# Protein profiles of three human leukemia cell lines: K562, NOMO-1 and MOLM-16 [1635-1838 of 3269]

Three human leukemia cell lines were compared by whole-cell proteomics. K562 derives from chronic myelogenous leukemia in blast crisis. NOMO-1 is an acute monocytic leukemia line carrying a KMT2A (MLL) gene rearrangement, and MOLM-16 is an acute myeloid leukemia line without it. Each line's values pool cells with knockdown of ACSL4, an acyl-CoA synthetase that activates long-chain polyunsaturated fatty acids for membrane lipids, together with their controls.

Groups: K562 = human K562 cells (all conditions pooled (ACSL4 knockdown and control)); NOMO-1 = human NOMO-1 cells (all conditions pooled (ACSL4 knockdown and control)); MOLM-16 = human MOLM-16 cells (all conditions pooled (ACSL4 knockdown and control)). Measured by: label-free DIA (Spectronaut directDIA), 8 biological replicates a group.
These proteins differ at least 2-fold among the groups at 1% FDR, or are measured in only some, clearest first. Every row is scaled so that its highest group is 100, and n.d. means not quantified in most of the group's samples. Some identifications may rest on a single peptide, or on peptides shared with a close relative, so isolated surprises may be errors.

| gene | name | K562 | NOMO-1 | MOLM-16 |
| --- | --- | --- | --- | --- |
| MACC1 | Metastasis-associated in colon cancer protein 1 | 100 | n.d. | 24 |
| VPS37B | Vacuolar protein sorting-associated protein 37B | 60 | 23 | 100 |
| ICAM2 | Intercellular adhesion molecule 2 | 52 | 21 | 100 |
| MAP2K2 | Dual specificity mitogen-activated protein kinase kinase 2 | 93 | 100 | 43 |
| UBIAD1 | UbiA prenyltransferase domain-containing protein 1 | 59 | 35 | 100 |
| ABCD3 | ATP-binding cassette sub-family D member 3 | 44 | 100 | 70 |
| NEBL | Nebulette | 45 | 27 | 100 |
| ABHD14B | Putative protein-lysine deacylase ABHD14B | 100 | 85 | 49 |
| GALNS | N-acetylgalactosamine-6-sulfatase | 34 | 91 | 100 |
| LMAN1 | Protein ERGIC-53 | 69 | 100 | 45 |
| BOLA2 | BolA-like protein 2 | 57 | 46 | 100 |
| EIF2B3 | Translation initiation factor eIF2B subunit gamma | 100 | 49 | 68 |
| HDHD2 | Haloacid dehalogenase-like hydrolase domain-containing protein 2 | 100 | 91 | 45 |
| RASA1 | Ras GTPase-activating protein 1 | 45 | 100 | 45 |
| KCTD2 | BTB/POZ domain-containing protein KCTD2 | 58 | 22 | 100 |
| COQ5 | 2-methoxy-6-polyprenyl-1,4-benzoquinol methylase, mitochondrial | 47 | 100 | 43 |
| PSMG3 | Proteasome assembly chaperone 3 | 100 | 54 | 47 |
| PDHB | Pyruvate dehydrogenase E1 component subunit beta, mitochondrial | 46 | 92 | 100 |
| ECT2 | Protein ECT2 | 67 | 100 | 39 |
| BCL2L13 | Bcl-2-like protein 13 | 100 | 40 | 41 |
| DNAJC30 | DnaJ homolog subfamily C member 30, mitochondrial | 50 | 100 | 31 |
| ANPEP | Aminopeptidase N | 26 | 100 | 83 |
| INTS6L | Integrator complex subunit 6-like | 54 | 43 | 100 |
| NUDT15 | Nucleotide triphosphate diphosphatase NUDT15 | 36 | 100 | 53 |
| PPP1R35 | Protein phosphatase 1 regulatory subunit 35 | 100 | 32 | 23 |
| EDC3 | Enhancer of mRNA-decapping protein 3 | 100 | 47 | 60 |
| HMGB2 | High mobility group protein B2 | 38 | 100 | 46 |
| SIRT3 | NAD-dependent protein deacetylase sirtuin-3, mitochondrial | 100 | 70 | 26 |
| OGFR | Opioid growth factor receptor | 43 | 100 | 58 |
| NSDHL | Sterol-4-alpha-carboxylate 3-dehydrogenase, decarboxylating | 100 | 46 | 44 |
| SLC27A3 | Long-chain fatty acid transport protein 3 | n.d. | 100 | 21 |
| BTBD2 | BTB/POZ domain-containing protein 2 | 36 | 100 | 74 |
| SCFD1 | Sec1 family domain-containing protein 1 | 53 | 47 | 100 |
| KNOP1 | Lysine-rich nucleolar protein 1 | 100 | 51 | 37 |
| SYNGR1 | Synaptogyrin-1 | 21 | 100 | n.d. |
| ACO1 | Cytoplasmic aconitate hydratase | 63 | 41 | 100 |
| UBL5 | Ubiquitin-like protein 5 | 31 | 30 | 100 |
| FAH | Fumarylacetoacetase | 64 | 46 | 100 |
| GALNT1 | Polypeptide N-acetylgalactosaminyltransferase 1 | 47 | 100 | 47 |
| PEDS1 | Plasmanylethanolamine desaturase 1 | 34 | 63 | 100 |
| IFI35 | Interferon-induced 35 kDa protein | 60 | 100 | 41 |
| PNPLA8 | Calcium-independent phospholipase A2-gamma | 59 | 27 | 100 |
| LACTB | Serine beta-lactamase-like protein LACTB, mitochondrial | 43 | 100 | 79 |
| VCL | Vinculin | 100 | 33 | 36 |
| TBC1D5 | TBC1 domain family member 5 | 46 | 100 | 88 |
| CDS2 | Phosphatidate cytidylyltransferase 2 | 36 | 36 | 100 |
| PTER | N-acetyltaurine hydrolase | 100 | 78 | 43 |
| NLE1 | Notchless protein homolog 1 | 100 | 59 | 44 |
| CDKN2AIP | CDKN2A-interacting protein | 65 | 100 | 45 |
| SIN3B | Paired amphipathic helix protein Sin3b | 42 | 43 | 100 |
| CA5B | Carbonic anhydrase 5B, mitochondrial | n.d. | 15 | 100 |
| GRN | Progranulin | 17 | 100 | 24 |
| HDHD3 | Haloacid dehalogenase-like hydrolase domain-containing protein 3 | 100 | 39 | 87 |
| SAE1 | SUMO-activating enzyme subunit 1 | 64 | 48 | 100 |
| RFX7 | DNA-binding protein RFX7 | 28 | 32 | 100 |
| CCNB2 | G2/mitotic-specific cyclin-B2 | 100 | 43 | 56 |
| UBA2 | SUMO-activating enzyme subunit 2 | 62 | 47 | 100 |
| KYNU | Kynureninase | 96 | 100 | 44 |
| GMPR2 | GMP reductase 2 | 63 | 44 | 100 |
| LRRC57 | Leucine-rich repeat-containing protein 57 | 95 | 42 | 100 |
| UHRF2 | E3 ubiquitin-protein ligase UHRF2 | 35 | 88 | 100 |
| CLN3 | Battenin | 100 | 64 | 34 |
| PARD3 | Partitioning defective 3 homolog | 100 | n.d. | 23 |
| ARL6IP6 | ADP-ribosylation factor-like protein 6-interacting protein 6 | 56 | 100 | 34 |
| UTRN | Utrophin | 42 | 100 | 70 |
| YWHAG | 14-3-3 protein gamma | 54 | 100 | 45 |
| ZGPAT | Zinc finger CCCH-type with G patch domain-containing protein | 42 | 63 | 100 |
| GOLGA2 | Golgin subfamily A member 2 | 100 | 46 | 55 |
| UBA6 | Ubiquitin-like modifier-activating enzyme 6 | 100 | 75 | 49 |
| DIS3 | Exosome complex exonuclease RRP44 | 50 | 100 | 61 |
| TLE3 | Transducin-like enhancer protein 3 | 92 | 43 | 100 |
| KMT2A | Histone-lysine N-methyltransferase 2A | 100 | 42 | 78 |
| DNMT3B | DNA (cytosine-5)-methyltransferase 3B | 72 | 16 | 100 |
| SPAG7 | Sperm-associated antigen 7 | 33 | 100 | 78 |
| WDR91 | WD repeat-containing protein 91 | 43 | 100 | 59 |
| RERE | Arginine-glutamic acid dipeptide repeats protein | 100 | 19 | 65 |
| EARS2 | Nondiscriminating glutamyl-tRNA synthetase EARS2, mitochondrial | 52 | 46 | 100 |
| TROAP | Tastin | 100 | 26 | 50 |
| C2CD5 | C2 domain-containing protein 5 | 39 | 85 | 100 |
| CEBPB | CCAAT/enhancer-binding protein beta | 33 | 100 | 26 |
| PCYT1B | Choline-phosphate cytidylyltransferase B | 44 | 100 | 98 |
| COIL | Coilin | 100 | 43 | 44 |
| THOC2 | THO complex subunit 2 | 100 | 47 | 70 |
| GNL3 | Guanine nucleotide-binding protein-like 3 | 100 | 45 | 57 |
| CHST14 | Carbohydrate sulfotransferase 14 | 44 | 100 | 34 |
| RBMS1 | RNA-binding motif, single-stranded-interacting protein 1 | 26 | 87 | 100 |
| RSU1 | Ras suppressor protein 1 | 39 | 48 | 100 |
| BMX | Cytoplasmic tyrosine-protein kinase BMX | 25 | 100 | 18 |
| ERCC5 | DNA excision repair protein ERCC-5 | 41 | 100 | 75 |
| MGLL | Monoglyceride lipase | n.d. | 100 | 17 |
| DSTN | Destrin | 100 | 30 | 30 |
| SNX33 | Sorting nexin-33 | 100 | 23 | 26 |
| LSS | Lanosterol synthase | 45 | 100 | 76 |
| BLTP3B | Bridge-like lipid transfer protein family member 3B | 36 | 100 | 47 |
| TUBB2A | Tubulin beta-2A chain | 100 | 31 | 66 |
| AMPD3 | AMP deaminase 3 | 72 | 43 | 100 |
| APOBEC3F | DNA dC->dU-editing enzyme APOBEC-3F | 41 | 36 | 100 |
| NEIL3 | Endonuclease 8-like 3 | 18 | 100 | 23 |
| SPTA1 | Spectrin alpha chain, erythrocytic 1 | 74 | 27 | 100 |
| PLD1 | Phospholipase D1 | 50 | 100 | 42 |
| UFSP2 | Ufm1-specific protease 2 | 100 | 82 | 44 |
| CCS | Copper chaperone for superoxide dismutase | 35 | 16 | 100 |
| SIRT5 | NAD-dependent protein deacylase sirtuin-5, mitochondrial | 69 | 100 | 44 |
| EZH2 | Histone-lysine N-methyltransferase EZH2 | 86 | 37 | 100 |
| PDPK1 | 3-phosphoinositide-dependent protein kinase 1 | 92 | 100 | 44 |
| PRTFDC1 | Phosphoribosyltransferase domain-containing protein 1 | 58 | 32 | 100 |
| CD33 | Myeloid cell surface antigen CD33 | 28 | 71 | 100 |
| RHOT2 | Mitochondrial Rho GTPase 2 | 100 | 53 | 41 |
| NT5C2 | Cytosolic purine 5'-nucleotidase | 42 | 80 | 100 |
| ZNF146 | Zinc finger protein OZF | 25 | 34 | 100 |
| SARS2 | Serine--tRNA ligase, mitochondrial | 50 | 55 | 100 |
| TK1 | Thymidine kinase, cytosolic | 100 | 64 | 35 |
| NOL9 | Polynucleotide 5'-hydroxyl-kinase NOL9 | 100 | 45 | 78 |
| STRIP1 | Striatin-interacting protein 1 | 41 | 45 | 100 |
| RPIA | Ribose-5-phosphate isomerase | 40 | 90 | 100 |
| ARPC4 | Actin-related protein 2/3 complex subunit 4 | 44 | 100 | 87 |
| MGA | MAX gene-associated protein | 100 | 45 | 97 |
| CDKAL1 | Threonylcarbamoyladenosine tRNA methylthiotransferase | 100 | 44 | 56 |
| BRD1 | Bromodomain-containing protein 1 | 46 | 100 | 79 |
| ARB2A | Cotranscriptional regulator ARB2A | 43 | 100 | 44 |
| PIGO | GPI ethanolamine phosphate transferase 3, catalytic subunit | 39 | 100 | 26 |
| DBR1 | Lariat debranching enzyme | 40 | 100 | 52 |
| PAM16 | Mitochondrial import inner membrane translocase subunit TIM16 | 57 | 100 | 35 |
| RXRA | Retinoic acid receptor RXR-alpha | 91 | 100 | 40 |
| RPF1 | Ribosome production factor 1 | 100 | 48 | 37 |
| CTU2 | Cytoplasmic tRNA 2-thiolation protein 2 | 100 | 40 | 39 |
| TCOF1 | Treacle protein | 100 | 64 | 45 |
| FOXO3 | Forkhead box protein O3 | 100 | 27 | 60 |
| SIPA1 | Signal-induced proliferation-associated protein 1 | 47 | 100 | 71 |
| PCGF6 | Polycomb group RING finger protein 6 | 82 | 32 | 100 |
| BAG2 | BAG family molecular chaperone regulator 2 | 100 | 37 | 65 |
| LAMP1 | Lysosome-associated membrane glycoprotein 1 | 38 | 100 | 88 |
| ERO1A | ERO1-like protein alpha | 46 | 100 | 71 |
| TTI1 | TELO2-interacting protein 1 homolog | 100 | 73 | 46 |
| RO60 | RNA-binding protein RO60 | 100 | 48 | 78 |
| RRP8 | Ribosomal RNA-processing protein 8 | 100 | 56 | 40 |
| TSEN54 | tRNA-splicing endonuclease subunit Sen54 | 50 | 42 | 100 |
| KCNK1 | Potassium channel subfamily K member 1 | 19 | n.d. | 100 |
| GALK2 | N-acetylgalactosamine kinase | 100 | 28 | 64 |
| FIBP | Acidic fibroblast growth factor intracellular-binding protein | 43 | 90 | 100 |
| ESF1 | ESF1 homolog | 72 | 41 | 100 |
| XPO5 | Exportin-5 | 100 | 43 | 64 |
| SORBS3 | Vinexin | 46 | 100 | 21 |
| SLFN11 | Schlafen family member 11 | 25 | 100 | 85 |
| DAPK1 | Death-associated protein kinase 1 | 52 | 31 | 100 |
| ERP44 | Endoplasmic reticulum resident protein 44 | 66 | 100 | 40 |
| IDH3B | Isocitrate dehydrogenase [NAD] subunit beta, mitochondrial | 100 | 51 | 48 |
| TSEN2 | tRNA-splicing endonuclease subunit Sen2 | 52 | 37 | 100 |
| ARPP19 | cAMP-regulated phosphoprotein 19 | 99 | 33 | 100 |
| MPG | DNA-3-methyladenine glycosylase | 95 | 100 | 43 |
| SYNE3 | Nesprin-3 | 31 | 100 | 31 |
| LSM6 | U6 snRNA-associated Sm-like protein LSm6 | 47 | 100 | 58 |
| PTGR1 | Prostaglandin reductase 1 | 31 | 100 | n.d. |
| BAIAP2L1 | BAR/IMD domain-containing adapter protein 2-like 1 | 100 | 26 | 33 |
| TIGAR | Fructose-2,6-bisphosphatase TIGAR | 25 | 100 | 14 |
| TBL1XR1 | F-box-like/WD repeat-containing protein TBL1XR1 | 47 | 100 | 83 |
| DIMT1 | Dimethyladenosine transferase | 100 | 50 | 68 |
| DHFR | Dihydrofolate reductase | 100 | 62 | 40 |
| PPID | Peptidyl-prolyl cis-trans isomerase D | 100 | 61 | 48 |
| NTMT1 | N-terminal Xaa-Pro-Lys N-methyltransferase 1 | 100 | 58 | 38 |
| CASP9 | Caspase-9 | 100 | 33 | 77 |
| EPM2AIP1 | EPM2A-interacting protein 1 | 48 | 43 | 100 |
| TM9SF1 | Transmembrane 9 superfamily member 1 | 41 | 100 | 89 |
| NDC80 | Kinetochore protein NDC80 homolog | 100 | 53 | 43 |
| FCHO2 | F-BAR domain only protein 2 | 100 | 15 | 67 |
| RAD51AP1 | RAD51-associated protein 1 | 38 | 85 | 100 |
| ESCO2 | N-acetyltransferase ESCO2 | 100 | 86 | 38 |
| SHFL | Shiftless antiviral inhibitor of ribosomal frameshifting protein | 8 | 12 | 100 |
| LCLAT1 | Lysocardiolipin acyltransferase 1 | 71 | 100 | 47 |
| ZC3H3 | Zinc finger CCCH domain-containing protein 3 | 100 | 32 | 42 |
| ATP6V0D1 | V-type proton ATPase subunit d 1 | 100 | 75 | 46 |
| ETFA | Electron transfer flavoprotein subunit alpha, mitochondrial | 100 | 48 | 52 |
| CDC25C | M-phase inducer phosphatase 3 | 100 | 56 | 26 |
| ODR4 | Protein odr-4 homolog | 100 | 69 | 35 |
| RPL7L1 | Ribosomal protein uL30-like | 100 | 50 | 46 |
| STAMBP | STAM-binding protein | 87 | 100 | 47 |
| WIPF2 | WAS/WASL-interacting protein family member 2 | 100 | 19 | 54 |
| NDUFAF4 | NADH dehydrogenase [ubiquinone] 1 alpha subcomplex assembly factor 4 | 100 | 75 | 37 |
| SND1 | Staphylococcal nuclease domain-containing protein 1 | 98 | 50 | 100 |
| MOSPD2 | Motile sperm domain-containing protein 2 | 47 | 100 | 81 |
| UFD1 | Ubiquitin recognition factor in ER-associated degradation protein 1 | 100 | 57 | 49 |
| COG7 | Conserved oligomeric Golgi complex subunit 7 | 60 | 46 | 100 |
| MYO1C | Unconventional myosin-Ic | 58 | 49 | 100 |
| CTNNA1 | Catenin alpha-1 | 100 | 44 | 97 |
| ARL6IP5 | PRA1 family protein 3 | 25 | 67 | 100 |
| LRRC58 | Leucine-rich repeat-containing protein 58 | 100 | 28 | 73 |
| MAVS | Mitochondrial antiviral-signaling protein | 100 | 35 | 55 |
| MAP1LC3B2/MAP1LC3B | Microtubule-associated protein 1 light chain 3 beta 2 | 100 | 15 | 41 |
| MACROH2A2 | Core histone macro-H2A.2 | 32 | 100 | 24 |
| CPT2 | Carnitine O-palmitoyltransferase 2, mitochondrial | 73 | 100 | 48 |
| DPY19L3 | Protein C-mannosyl-transferase DPY19L3 | 36 | 39 | 100 |
| DLGAP4 | Disks large-associated protein 4 | 59 | 39 | 100 |
| URI1 | Unconventional prefoldin RPB5 interactor 1 | 60 | 39 | 100 |
| SLC4A1 | Band 3 anion transport protein | 25 | n.d. | 100 |
| TSR3 | 18S rRNA aminocarboxypropyltransferase | 100 | 48 | 34 |
| TTI2 | TELO2-interacting protein 2 | 100 | 69 | 47 |
| GATAD2B | Transcriptional repressor p66-beta | 84 | 100 | 48 |
| FAM20B | Glycosaminoglycan xylosylkinase | 100 | 46 | 53 |
| UBE2R2 | Ubiquitin-conjugating enzyme E2 R2 | 55 | 100 | 39 |
| STAP1 | Signal-transducing adaptor protein 1 | 100 | 18 | 19 |
| MEGF8 | Multiple epidermal growth factor-like domains protein 8 | 31 | 74 | 100 |
| FOXO1 | Forkhead box protein O1 | 29 | 55 | 100 |
| RSL24D1 | Probable ribosome biogenesis protein RLP24 | 100 | 38 | 56 |
| ERP29 | Endoplasmic reticulum resident protein 29 | 36 | 100 | 72 |